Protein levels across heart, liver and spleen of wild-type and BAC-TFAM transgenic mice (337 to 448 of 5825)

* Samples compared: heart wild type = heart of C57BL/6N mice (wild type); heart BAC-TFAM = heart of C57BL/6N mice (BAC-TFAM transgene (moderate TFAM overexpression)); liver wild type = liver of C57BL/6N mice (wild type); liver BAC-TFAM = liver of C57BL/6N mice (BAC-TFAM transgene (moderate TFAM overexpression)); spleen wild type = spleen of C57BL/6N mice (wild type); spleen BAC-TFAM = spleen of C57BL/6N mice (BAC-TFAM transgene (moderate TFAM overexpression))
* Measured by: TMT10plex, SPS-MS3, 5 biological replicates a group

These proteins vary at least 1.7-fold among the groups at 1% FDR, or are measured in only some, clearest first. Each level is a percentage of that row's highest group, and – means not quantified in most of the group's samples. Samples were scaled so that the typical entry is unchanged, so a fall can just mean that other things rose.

| Gene name | Protein | heart wild type | heart BAC-TFAM | liver wild type | liver BAC-TFAM | spleen wild type | spleen BAC-TFAM |
| --- | --- | --- | --- | --- | --- | --- | --- |
| Evi5 | Ecotropic viral integration site 5 protein | 1 | 1 | 90 | 100 | 18 | 17 |
| Tjp3 | Tight junction protein ZO-3 | – | – | 100 | 99 | 1 | 1 |
| Cacnb2 | Voltage-dependent L-type calcium channel subunit beta-2 | 100 | 91 | – | – | 1 | 1 |
| Hadhb | Trifunctional enzyme subunit beta, mitochondrial | 100 | 97 | 15 | 17 | 3 | 3 |
| Rgl3 | Ral guanine nucleotide dissociation stimulator-like 3 | 2 | 2 | 94 | 100 | 5 | 4 |
| Pck2 | Phosphoenolpyruvate carboxykinase [GTP], mitochondrial | 8 | 11 | 1 | 1 | 100 | 96 |
| Acadvl | Very long-chain specific acyl-CoA dehydrogenase, mitochondrial | 86 | 100 | 28 | 33 | 2 | 2 |
| Sf3b4 | Splicing factor 3B subunit 4 | <1 | <1 | 100 | 87 | 13 | 15 |
| Spats2l | SPATS2-like protein | 100 | 85 | – | – | 1 | 1 |
| Ncf1 | Neutrophil cytosol factor 1 | 2 | 2 | 5 | 6 | 100 | 98 |
| Mat1a | S-adenosylmethionine synthase isoform type-1 | – | – | 85 | 100 | <1 | <1 |
| Setd7 | Histone-lysine N-methyltransferase SETD7 | 94 | 100 | 2 | 2 | 21 | 20 |
| Ndufa9 | NADH dehydrogenase [ubiquinone] 1 alpha subcomplex subunit 9, mitochondrial | 94 | 100 | 11 | 11 | 2 | 2 |
| Sucla2 | Succinate--CoA ligase [ADP-forming] subunit beta, mitochondrial | 99 | 100 | 16 | 17 | 3 | 3 |
| Ddx27 | Probable ATP-dependent RNA helicase DDX27 | 2 | 3 | 54 | 52 | 97 | 100 |
| Tnip2 | TNFAIP3-interacting protein 2 | 2 | 2 | 85 | 100 | 62 | 59 |
| Ddx47 | Probable ATP-dependent RNA helicase DDX47 | 10 | 9 | 3 | 3 | 100 | 99 |
| Neo1 | Neogenin | 62 | 58 | 100 | 81 | 2 | 2 |
| Pyhin1/Ifi214 | Pyrin and HIN domain-containing protein 1 | 1 | 1 | 4 | 5 | 100 | 97 |
| Pdpr | Pyruvate dehydrogenase phosphatase regulatory subunit, mitochondrial | 78 | 100 | – | – | 1 | 1 |
| Sugp1 | SURP and G-patch domain-containing protein 1 | 3 | 3 | 42 | 45 | 100 | 97 |
| Ubr7 | Putative E3 ubiquitin-protein ligase UBR7 | 1 | 2 | 36 | 39 | 100 | 91 |
| Smc6 | Structural maintenance of chromosomes protein 6 | <1 | <1 | – | – | 99 | 100 |
| Adamtsl5 | ADAMTS-like 5 | 95 | 100 | – | – | 2 | 2 |
| Ifi207 | Interferon activated gene 207 | 3 | 2 | 11 | 12 | 100 | 96 |
| Atpaf1 | ATP synthase mitochondrial F1 complex assembly factor 1 | 98 | 100 | 2 | 2 | 2 | 2 |
| Haao | 3-hydroxyanthranilate 3,4-dioxygenase | – | – | 91 | 100 | 2 | 2 |
| Faah | Fatty-acid amide hydrolase 1 | – | – | 88 | 100 | <1 | <1 |
| Mrpl37 | Large ribosomal subunit protein mL37 | 88 | 100 | 26 | 25 | 2 | 2 |
| Cep135 | Centrosomal protein of 135 kDa | 9 | 9 | 3 | 2 | 100 | 95 |
| Alkbh7 | Alpha-ketoglutarate-dependent dioxygenase alkB homolog 7, mitochondrial | 88 | 100 | 9 | 9 | 3 | 3 |
| Mcm3 | DNA replication licensing factor MCM3 | 2 | 2 | 3 | 3 | 97 | 100 |
| Sgk2 | Serine/threonine-protein kinase Sgk2 | <1 | <1 | 96 | 100 | – | – |
| Clec4f | C-type lectin domain family 4 member F | 18 | 16 | 84 | 100 | 2 | 2 |
| Rnf213 | E3 ubiquitin-protein ligase RNF213 | 2 | 2 | 23 | 25 | 100 | 95 |
| Srf | Serum response factor | 100 | 95 | 3 | 3 | 22 | 23 |
| Mlycd | Malonyl-CoA decarboxylase, mitochondrial | 86 | 100 | 38 | 43 | 2 | 3 |
| Rfk | Riboflavin kinase | 25 | 35 | 91 | 100 | 2 | 2 |
| Aida | Axin interactor, dorsalization-associated protein | 42 | 39 | 3 | 2 | 93 | 100 |
| Hk1 | Hexokinase-1 | 100 | 99 | 2 | 3 | 18 | 19 |
| Ehd2 | EH domain-containing protein 2 | 96 | 100 | 3 | 3 | 19 | 18 |
| Cpt2 | Carnitine O-palmitoyltransferase 2, mitochondrial | 71 | 100 | 19 | 21 | 1 | 1 |
| Fhl3 | Four and a half LIM domains protein 3 | 87 | 100 | 2 | 2 | 24 | 24 |
| Mcrip2 | MAPK regulated corepressor interacting protein 2 | 77 | 100 | 14 | 13 | 3 | 3 |
| Impdh1 | Inosine-5'-monophosphate dehydrogenase 1 | <1 | <1 | – | – | 96 | 100 |
| Mipep | Mitochondrial intermediate peptidase | 87 | 100 | 68 | 83 | 2 | 1 |
| Apob | Apolipoprotein B-100 | 9 | 8 | 100 | 90 | 2 | 2 |
| Pdcd4 | Programmed cell death protein 4 | 3 | 3 | 61 | 71 | 84 | 100 |
| Slc12a7 | Solute carrier family 12 member 7 | 92 | 100 | 2 | 2 | 29 | 31 |
| Jup | Junction plakoglobin | 84 | 100 | 11 | 14 | 2 | 2 |
| Arhgap4 | Rho GTPase activating protein 4 | 35 | 36 | 2 | 2 | 99 | 100 |
| Coch | Cochlin | – | – | <1 | 1 | 100 | 83 |
| Hadha | Trifunctional enzyme subunit alpha, mitochondrial | 94 | 100 | 18 | 19 | 3 | 3 |
| Pfkp | ATP-dependent 6-phosphofructokinase, platelet type | 92 | 100 | 3 | 4 | 29 | 31 |
| Col12a1 | Collagen alpha-1(XII) chain | 24 | 23 | 2 | 2 | 100 | 98 |
| Krt18 | Keratin, type I cytoskeletal 18 | <1 | <1 | 100 | 78 | 1 | 3 |
| Q9CRW3 | UPF0538 protein C2orf76 homolog | 3 | 2 | 2 | 2 | 100 | 96 |
| Pfkm | ATP-dependent 6-phosphofructokinase, muscle type | 86 | 100 | 4 | 6 | 2 | 3 |
| Grsf1 | G-rich sequence factor 1 | 94 | 100 | 17 | 16 | 4 | 4 |
| Fbp1 | Fructose-1,6-bisphosphatase 1 | – | – | 95 | 100 | <1 | <1 |
| Bptf | Bromodomain PHD finger transcription factor | 4 | 4 | 3 | 2 | 100 | 98 |
| Col5a1/Col11a1 | Collagen alpha-1(V) chain | 97 | 100 | <1 | 1 | 24 | 25 |
| Foxp1 | Forkhead box protein P1 | – | – | 2 | 2 | 93 | 100 |
| Ctla2a | Protein CTLA-2-alpha | 7 | 7 | 1 | 1 | 89 | 100 |
| Rbm27 | RNA-binding protein 27 | 4 | 4 | 56 | 54 | 95 | 100 |
| Inf2 | Inverted formin-2 | 3 | 2 | 81 | 81 | 100 | 94 |
| Sh3bp1 | SH3 domain-binding protein 1 | 3 | 3 | 7 | 8 | 93 | 100 |
| Ssr1 | Translocon-associated protein subunit alpha | 1 | 1 | 98 | 100 | 11 | 13 |
| Rras2 | Ras-related protein R-Ras2 | 100 | 81 | 2 | 2 | 60 | 77 |
| Abca6 | ATP-binding cassette sub-family A member 6 | – | – | 94 | 100 | 1 | 1 |
| Prph | Peripherin | 100 | 93 | 2 | 2 | 18 | 16 |
| Terf2ip | Telomeric repeat-binding factor 2-interacting protein 1 | 2 | 3 | 28 | 28 | 98 | 100 |
| Lars2 | Probable leucine--tRNA ligase, mitochondrial | 100 | 96 | 10 | 10 | 3 | 3 |
| Hadh | Hydroxyacyl-coenzyme A dehydrogenase, mitochondrial | 80 | 100 | 37 | 44 | 2 | 2 |
| Specc1 | Cytospin-B | 3 | 4 | 22 | 27 | 100 | 98 |
| Bloc1s1 | Biogenesis of lysosome-related organelles complex 1 subunit 1 | 1 | 1 | 26 | 21 | 100 | 88 |
| Fahd2a | Oxaloacetate tautomerase Fahd2a, mitochondrial | 100 | 85 | 33 | 34 | 3 | 4 |
| Actbl2 | Beta-actin-like protein 2 | 17 | 22 | <1 | <1 | 100 | 94 |
| Def6 | Differentially expressed in FDCP 6 | 2 | 2 | – | – | 93 | 100 |
| Tom1l2 | TOM1-like protein 2 | 97 | 100 | 10 | 9 | 3 | 3 |
| Acbd5 | Acyl-CoA-binding domain-containing protein 5 | 4 | 4 | 99 | 100 | 4 | 4 |
| Atp5pd | ATP synthase peripheral stalk subunit d, mitochondrial | 97 | 100 | 20 | 18 | 3 | 3 |
| Hspb6 | Heat shock protein beta-6 | 100 | 98 | 2 | 1 | 3 | 3 |
| Ogn | Mimecan | 100 | 89 | 3 | 3 | 8 | 8 |
| Cwf19l1 | CWF19-like protein 1 | 3 | 3 | 59 | 72 | 95 | 100 |
| Ube2i | SUMO-conjugating enzyme UBC9 | 3 | 3 | 35 | 33 | 97 | 100 |
| Prr12 | Proline-rich protein 12 | 2 | 3 | 19 | 20 | 95 | 100 |
| Mettl5 | rRNA N(6)-adenosine-methyltransferase METTL5 | 85 | 100 | 45 | 55 | 2 | 2 |
| Naca | Nascent polypeptide-associated complex subunit alpha, muscle-specific form | 100 | 97 | 9 | 9 | 5 | 4 |
| Hexim1 | Protein HEXIM1 | 4 | 4 | 83 | 75 | 94 | 100 |
| Ech1 | Delta(3,5)-Delta(2,4)-dienoyl-CoA isomerase, mitochondrial | 100 | 99 | 22 | 25 | 3 | 3 |
| Ndufa8 | NADH dehydrogenase [ubiquinone] 1 alpha subcomplex subunit 8 | 100 | 91 | 9 | 7 | 3 | 3 |
| Cxadr | Coxsackievirus and adenovirus receptor homolog | 30 | 31 | 100 | 94 | 2 | 2 |
| Zmym6 | Zinc finger, MYM-type 6 | 100 | 91 | – | – | 2 | 2 |
| Cluh | Clustered mitochondria protein homolog | 94 | 100 | 66 | 67 | 5 | 5 |
| Ppil3 | Peptidyl-prolyl cis-trans isomerase-like 3 | 20 | 21 | 4 | 4 | 82 | 100 |
| Mapk8ip3 | C-Jun-amino-terminal kinase-interacting protein 3 | 88 | 100 | – | – | 2 | 2 |
| Rrp8 | Ribosomal RNA-processing protein 8 | – | – | <1 | 1 | 100 | 94 |
| Ptprf | Receptor-type tyrosine-protein phosphatase F | 4 | 4 | 100 | 91 | 3 | 4 |
| Lrch3 | DISP complex protein LRCH3 | 14 | 13 | 3 | 3 | 94 | 100 |
| Ndufa6 | NADH dehydrogenase [ubiquinone] 1 alpha subcomplex subunit 6 | 94 | 100 | 6 | 6 | 4 | 4 |
| Gpatch1 | G patch domain-containing protein 1 | 1 | <1 | 13 | 14 | 99 | 100 |
| Ccser2 | Coiled-coil serine rich 2 | 100 | 76 | 11 | 11 | 2 | 2 |
| Pja2 | E3 ubiquitin-protein ligase Praja-2 | 100 | 83 | <1 | – | 5 | 5 |
| Cbfb | Core-binding factor subunit beta | 5 | 6 | 3 | 2 | 93 | 100 |
| Hck | Tyrosine-protein kinase HCK | – | – | 2 | 2 | 98 | 100 |
| Mapk12 | Mitogen-activated protein kinase 12 | 93 | 100 | – | – | 2 | 2 |
| Col6a6 | Collagen alpha-6(VI) chain | 98 | 100 | 3 | 3 | 4 | 4 |
| Homer1 | Homer protein homolog 1 | 88 | 100 | 12 | 11 | 2 | 2 |
| Pygm | Glycogen phosphorylase, muscle form | 83 | 100 | 5 | 6 | 1 | 1 |
| Dis3 | Exosome complex exonuclease RRP44 | 2 | 3 | 12 | 10 | 100 | 97 |
| Mrpl24 | Large ribosomal subunit protein uL24m | 95 | 100 | 90 | 83 | 4 | 5 |